# Proteome of human LX2 hepatic stellate cells under TGF-β, amniotic fluid and A-83-01 treatment

LX2 is an immortalized human hepatic stellate cell line. Stellate cells drive liver fibrosis when they become collagen-producing myofibroblasts, and TGF-β is the main signal that activates them. Here the cells were kept in serum-free medium and either left untreated, given 25% cell-free human amniotic fluid, given TGF-β, or given TGF-β together with either amniotic fluid or A-83-01. A-83-01 is a small-molecule inhibitor of the TGF-β type I receptor kinase ALK5 and the related ALK4 and ALK7.

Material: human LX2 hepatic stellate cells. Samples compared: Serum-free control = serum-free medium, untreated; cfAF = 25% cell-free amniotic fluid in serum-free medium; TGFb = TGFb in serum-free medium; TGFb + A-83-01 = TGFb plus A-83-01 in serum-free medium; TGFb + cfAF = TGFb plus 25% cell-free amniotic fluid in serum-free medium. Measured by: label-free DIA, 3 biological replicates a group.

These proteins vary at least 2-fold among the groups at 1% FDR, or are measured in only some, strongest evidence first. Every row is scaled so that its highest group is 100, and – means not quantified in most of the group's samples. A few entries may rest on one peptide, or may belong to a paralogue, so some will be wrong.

gene	protein_name	Serum-free control	cfAF	TGFb	TGFb + A-83-01	TGFb + cfAF
COL5A1	Collagen alpha-1(V) chain	21	2	100	54	9
TGFBI	Transforming growth factor-beta-induced protein ig-h3	9	9	100	40	48
THBS1	Thrombospondin-1	19	31	98	37	100
AMIGO2	Amphoterin-induced protein 2	25	13	100	41	32
DCDC2	Doublecortin domain-containing protein 2	25	15	8	100	56
COL3A1	Collagen alpha-1(III) chain	48	18	42	100	35
JUNB	Transcription factor JunB	19	23	100	29	47
COL1A1	Collagen alpha-1(I) chain	42	15	100	64	25
DSP	Desmoplakin	23	26	62	68	100
NUAK1	NUAK family SNF1-like kinase 1	18	16	100	27	40
PIK3IP1	Phosphoinositide-3-kinase-interacting protein 1	29	16	100	58	35
CCDC80	Coiled-coil domain-containing protein 80	15	33	26	43	100
VCAN	Versican core protein	24	30	94	85	100
SKI	Ski oncogene	16	14	–	100	9
BHLHE40	Class E basic helix-loop-helix protein 40	22	26	100	16	39
COL16A1	Collagen alpha-1(XVI) chain	22	16	100	70	35
LIFR	Leukemia inhibitory factor receptor	67	59	20	100	49
COL6A3	Collagen alpha-3(VI) chain	63	35	100	84	59
LMCD1	LIM and cysteine-rich domains protein 1	32	37	100	78	98
AEBP1	Adipocyte enhancer-binding protein 1	21	32	83	44	100
ADAM19	Disintegrin and metalloproteinase domain-containing protein 19	25	28	100	29	51
CCN2	CCN family member 2	35	35	100	32	40
ITGA11	Integrin alpha-11	42	29	89	100	86
NRP2	Neuropilin-2	33	28	100	39	42
ID1	DNA-binding protein inhibitor ID-1	47	44	100	–	22
MYO10	Unconventional myosin-X	41	29	100	57	52
PPL	Periplakin	36	21	21	100	21
JAG1	Protein jagged-1	32	44	100	64	79
CPNE3	Copine-3	83	96	100	34	46
SERPINE1	Plasminogen activator inhibitor 1	35	50	100	33	53
EFEMP1	EGF-containing fibulin-like extracellular matrix protein 1	29	93	32	19	100
LTBP2	Latent-transforming growth factor beta-binding protein 2	35	13	100	82	68
MGP	Matrix Gla protein	–	17	100	32	29
TNC	Tenascin	39	34	100	95	84
FN1	Fibronectin	41	42	64	100	65
COL12A1	Collagen alpha-1(XII) chain	82	40	57	100	40
ANXA6	Annexin A6	100	93	91	50	43
TSPAN2	Tetraspanin-2	21	29	96	91	100
NEDD9	Enhancer of filamentation 1	49	49	100	31	32
PLXDC2	Plexin domain-containing protein 2	–	15	84	91	100
C1S	Complement C1s subcomponent	31	43	15	77	100
GJA1	Gap junction alpha-1 protein	56	30	46	100	54
SERPINE2	Glia-derived nexin	31	52	69	64	100
CCN3	CCN family member 3	53	25	–	100	17
BMPR2	Bone morphogenetic protein receptor type-2	34	33	100	56	53
SH3PXD2A	SH3 and PX domain-containing protein 2A	40	40	100	73	83
DENND2A	DENN domain-containing protein 2A	43	46	31	100	66
TGM2	Protein-glutamine gamma-glutamyltransferase 2	87	100	35	45	39
LOX	Protein-lysine 6-oxidase	53	34	100	57	50
SPARC	SPARC	47	43	100	76	87
CRISPLD2	Cysteine-rich secretory protein LCCL domain-containing 2	33	100	46	22	49
FZD8	Frizzled-8	42	18	100	62	35
COL4A1	Collagen alpha-1(IV) chain	51	35	100	52	41
PDGFRB	Platelet-derived growth factor receptor beta	48	41	66	100	81
FRMD6	FERM domain-containing protein 6	45	43	100	53	63
MRC2	C-type mannose receptor 2	45	43	64	74	100
SPSB1	SPRY domain-containing SOCS box protein 1	16	–	100	48	39
PER1	Period circadian protein homolog 1	27	100	43	61	80
IGFBP5	Insulin-like growth factor-binding protein 5	87	69	39	100	61
STK32B	Serine/threonine-protein kinase 32B	100	74	26	63	39
NUPR1	Nuclear protein 1	50	38	100	46	26
LIMCH1	LIM and calponin homology domains-containing protein 1	81	100	62	52	49
TGFB1	Transforming growth factor beta-1 proprotein	34	29	100	51	65
PHLDB1	Pleckstrin homology-like domain family B member 1	49	51	100	72	82
DLC1	Rho GTPase-activating protein 7	47	55	100	40	58
FAR1	Fatty acyl-CoA reductase 1	49	42	54	100	72
CCND1	G1/S-specific cyclin-D1	98	67	100	68	43
TMEM200A	Transmembrane protein 200A	75	38	47	100	44
TIMP3	Metalloproteinase inhibitor 3	61	38	100	55	40
CDH11	Cadherin-11	46	48	82	100	98
MICAL2	[F-actin]-monooxygenase MICAL2	47	55	73	66	100
CEMIP	Cell migration-inducing and hyaluronan-binding protein	47	43	18	100	81
MAP2K6	Dual specificity mitogen-activated protein kinase kinase 6	53	46	32	100	39
TMEM109	Voltage-gated monoatomic cation channel TMEM109	100	39	81	90	56
P4HA2	Prolyl 4-hydroxylase subunit alpha-2	68	47	75	100	75
CLU	Clusterin	53	51	40	100	54
TNFRSF12A	Tumor necrosis factor receptor superfamily member 12A	39	43	100	32	35
VSIR	V-type immunoglobulin domain-containing suppressor of T-cell activation	100	66	39	53	37
COL7A1	Collagen alpha-1(VII) chain	34	43	58	60	100
PCDH7	Protocadherin-7	47	59	40	100	73
CLDN11	Claudin-11	100	74	39	76	36
MT1F	Metallothionein-1F	37	72	44	69	100
LRRC17	Leucine-rich repeat-containing protein 17	41	32	71	100	79
JPT2	Jupiter microtubule associated homolog 2	57	58	100	71	42
SEMA5A	Semaphorin-5A	40	29	64	100	75
WNT5B	Protein Wnt-5b	37	27	100	41	40
DKK1	Dickkopf-related protein 1	76	100	37	42	42
MMP1	Interstitial collagenase	75	35	27	100	28
UCK2	Uridine-cytidine kinase 2	43	44	100	57	76
ADGRG1	Adhesion G-protein coupled receptor G1	78	35	100	49	30
BMP1	Bone morphogenetic protein 1	16	61	79	62	100
STK17B	Serine/threonine-protein kinase 17B	36	35	100	34	53
PLAT	Tissue-type plasminogen activator	97	100	66	44	66
FADS2	Acyl-CoA 6-desaturase	67	48	63	100	73
LRRC15	Leucine-rich repeat-containing protein 15	37	36	69	82	100
CFB	Complement factor B	–	77	23	–	100
PLIN2	Perilipin-2	87	100	46	37	41
DMD	Dystrophin	45	50	100	64	76
TBX3	T-box transcription factor TBX3	41	38	100	44	49
ABCA1	Phospholipid-transporting ATPase ABCA1	38	49	78	32	100
COL18A1	Collagen alpha-1(XVIII) chain	92	43	100	93	54
STMN3	Stathmin-3	85	52	38	100	71
FHL3	Four and a half LIM domains protein 3	51	47	95	67	100
GALNT10	Polypeptide N-acetylgalactosaminyltransferase 10	48	53	93	78	100
BMPER	BMP-binding endothelial regulator protein	87	100	24	40	30
NNMT	Nicotinamide N-methyltransferase	48	71	63	68	100
RWDD2A	RWD domain-containing protein 2A	25	100	65	77	50
FBLN1	Fibulin-1	33	52	30	32	100
GPRC5A	Retinoic acid-induced protein 3	100	81	72	54	48
SOD3	Extracellular superoxide dismutase [Cu-Zn]	35	100	33	44	78
SFRP1	Secreted frizzled-related protein 1	97	57	34	100	49
LOXL1	Lysyl oxidase homolog 1	76	38	84	98	100
F3	Tissue factor	93	100	77	51	46
TCF4	Transcription factor 4	45	41	100	62	62
TNFRSF1B	Tumor necrosis factor receptor superfamily member 1B	68	100	44	26	55
WNT5A	Protein Wnt-5a	43	55	59	50	100
TFPI2	Tissue factor pathway inhibitor 2	46	60	62	27	100
TGFB2	Transforming growth factor beta-2 proprotein	50	71	100	43	78
C1RL	Complement C1r subcomponent-like protein	57	52	43	100	75
HOXB4	Homeobox protein Hox-B4	97	65	45	100	79
TMEM59	Transmembrane protein 59	63	47	68	100	61
DCBLD1	Discoidin, CUB and LCCL domain-containing protein 1	48	61	88	100	92
SYT1	Synaptotagmin-1	57	42	60	100	62
NTN4	Netrin-4	68	91	34	100	99
ACKR3	Atypical chemokine receptor 3	32	71	100	–	60
RELL1	RELT-like protein 1	49	56	75	91	100
MMP2	72 kDa type IV collagenase	37	29	100	39	76
JAM2	Junctional adhesion molecule B	55	48	90	100	90
OSMR	Oncostatin-M-specific receptor subunit beta	66	81	42	76	100
GCNT1	Beta-1,3-galactosyl-O-glycosyl-glycoprotein beta-1,6-N-acetylglucosaminyltransferase	63	97	48	80	100
ZC3H12A	Endoribonuclease ZC3H12A	53	30	100	72	57
ANTXR2	Anthrax toxin receptor 2	100	45	60	94	46
IRAK2	Interleukin-1 receptor-associated kinase-like 2	50	99	100	30	90
F2R	Proteinase-activated receptor 1	100	43	90	99	83
DENND2B	DENN domain-containing protein 2B	49	56	100	92	88
TCTN3	Tectonic-3	58	100	45	80	86
RUNX1	Runt-related transcription factor 1	35	39	100	52	67
EHMT1	Histone-lysine N-methyltransferase EHMT1	49	89	73	66	100
AP4M1	AP-4 complex subunit mu-1	77	100	85	37	51
PNMA1	Paraneoplastic antigen Ma1	53	49	100	54	66
ATP8B1	Phospholipid-transporting ATPase IC	100	59	34	91	66
RAP1GAP2	Rap1 GTPase-activating protein 2	42	89	67	62	100
SLC6A6	Sodium- and chloride-dependent taurine transporter	78	46	87	100	52
LRIG1	Leucine-rich repeats and immunoglobulin-like domains protein 1	64	44	68	100	86
IFRD1	Interferon-related developmental regulator 1	60	73	100	43	75
CPNE2	Copine-2	98	82	34	65	100
RFLNB	Refilin-B	71	49	100	58	83
SHROOM2	Protein Shroom2	43	47	91	94	100
LGMN	Legumain	65	67	100	50	80
HELB	DNA helicase B	40	81	79	87	100
RNF10	E3 ubiquitin-protein ligase RNF10	43	61	66	88	100
MEGF6	Multiple epidermal growth factor-like domains protein 6	49	36	100	69	59
SMAD1	Mothers against decapentaplegic homolog 1	51	45	51	99	100
SHB	SH2 domain-containing adapter protein B	69	100	77	48	62
SIM2	Single-minded homolog 2	39	53	100	48	55
SNTB1	Beta-1-syntrophin	72	51	47	100	56
KDM2A	Lysine-specific demethylase 2A	100	73	80	41	97
INSR	Insulin receptor	66	74	42	100	81
RPL29	Large ribosomal subunit protein eL29	100	44	59	63	53
KDM4B	Lysine-specific demethylase 4B	72	45	88	100	51
NOCT	Nocturnin	43	67	100	45	65
RRAD	GTP-binding protein RAD	50	52	100	42	65
TMEM131L	Transmembrane protein 131-like	60	100	50	70	96
LGALS9	Galectin-9	100	98	84	40	57
SSBP3	Single-stranded DNA-binding protein 3	59	44	100	92	77
PKLR	Pyruvate kinase PKLR	68	49	88	100	55
NFATC3	Nuclear factor of activated T-cells, cytoplasmic 3	71	100	89	39	89
FKBP14	Peptidyl-prolyl cis-trans isomerase FKBP14	58	41	41	100	80
TM4SF1	Transmembrane 4 L6 family member 1	100	82	60	72	43
FOXP1	Forkhead box protein P1	45	52	100	73	72
MAGED1	Melanoma-associated antigen D1	48	60	90	93	100
EHD3	EH domain-containing protein 3	75	46	56	100	76
SEMA4B	Semaphorin-4B	88	91	48	100	85
ATF6B	Cyclic AMP-dependent transcription factor ATF-6 beta	64	100	42	77	80
S100A11	Protein S100-A11	71	93	100	60	50
CHCHD2	Coiled-coil-helix-coiled-coil-helix domain-containing protein 2	78	95	100	49	83
ETS2	Protein C-ets-2	50	100	76	47	82
COL1A2	Collagen alpha-2(I) chain	68	47	100	98	68
MECR	Enoyl-[acyl-carrier-protein] reductase, mitochondrial	100	82	83	90	47
SLC39A1	Zinc transporter ZIP1	71	54	61	100	48
LDAF1	Lipid droplet assembly factor 1	78	100	48	72	66
C4A	Complement C4-A	100	80	88	42	62
MRAS	Ras-related protein M-Ras	55	50	98	100	88
HACD1	Very-long-chain (3R)-3-hydroxyacyl-CoA dehydratase 1	77	65	43	100	75
ODC1	Ornithine decarboxylase	45	44	100	–	46
B4GAT1	Beta-1,4-glucuronyltransferase 1	85	74	49	100	81
PDE5A	cGMP-specific 3',5'-cyclic phosphodiesterase	94	85	100	46	55
MSANTD3	Myb/SANT-like DNA-binding domain-containing protein 3	57	57	100	83	49
NMNAT1	Nicotinamide/nicotinic acid mononucleotide adenylyltransferase 1	48	55	45	100	66
SYNPO2	Synaptopodin-2	93	79	45	100	58
ENG	Endoglin	53	52	100	46	59
LAMA4	Laminin subunit alpha-4	49	100	71	84	71
SH2B3	SH2B adapter protein 3	100	46	90	62	47
PRRT3	Proline-rich transmembrane protein 3	100	78	49	88	49
COA6	Cytochrome c oxidase assembly factor 6 homolog	100	84	80	50	82

Classic TGF-β-responsive proteins, including SERPINE1, CCN2, JUNB, ID1, TGFBI, COL1A1 and COL5A1, are highest with TGF-β alone and lower when A-83-01 or amniotic fluid is added. For COL1A1 and COL5A1 the reduction here is larger with amniotic fluid than with A-83-01, although the study's immunostaining found the reverse for type I collagen. SKI was not detected with TGF-β alone and is highest with A-83-01, which fits TGF-β-triggered degradation of this repressor. Amniotic fluid is itself protein-rich, so some signal in the groups that received it, such as SOD3, may come from fluid proteins that were carried over with the cells. The replicates in each group are separate cultures of the same cell line, not different donors.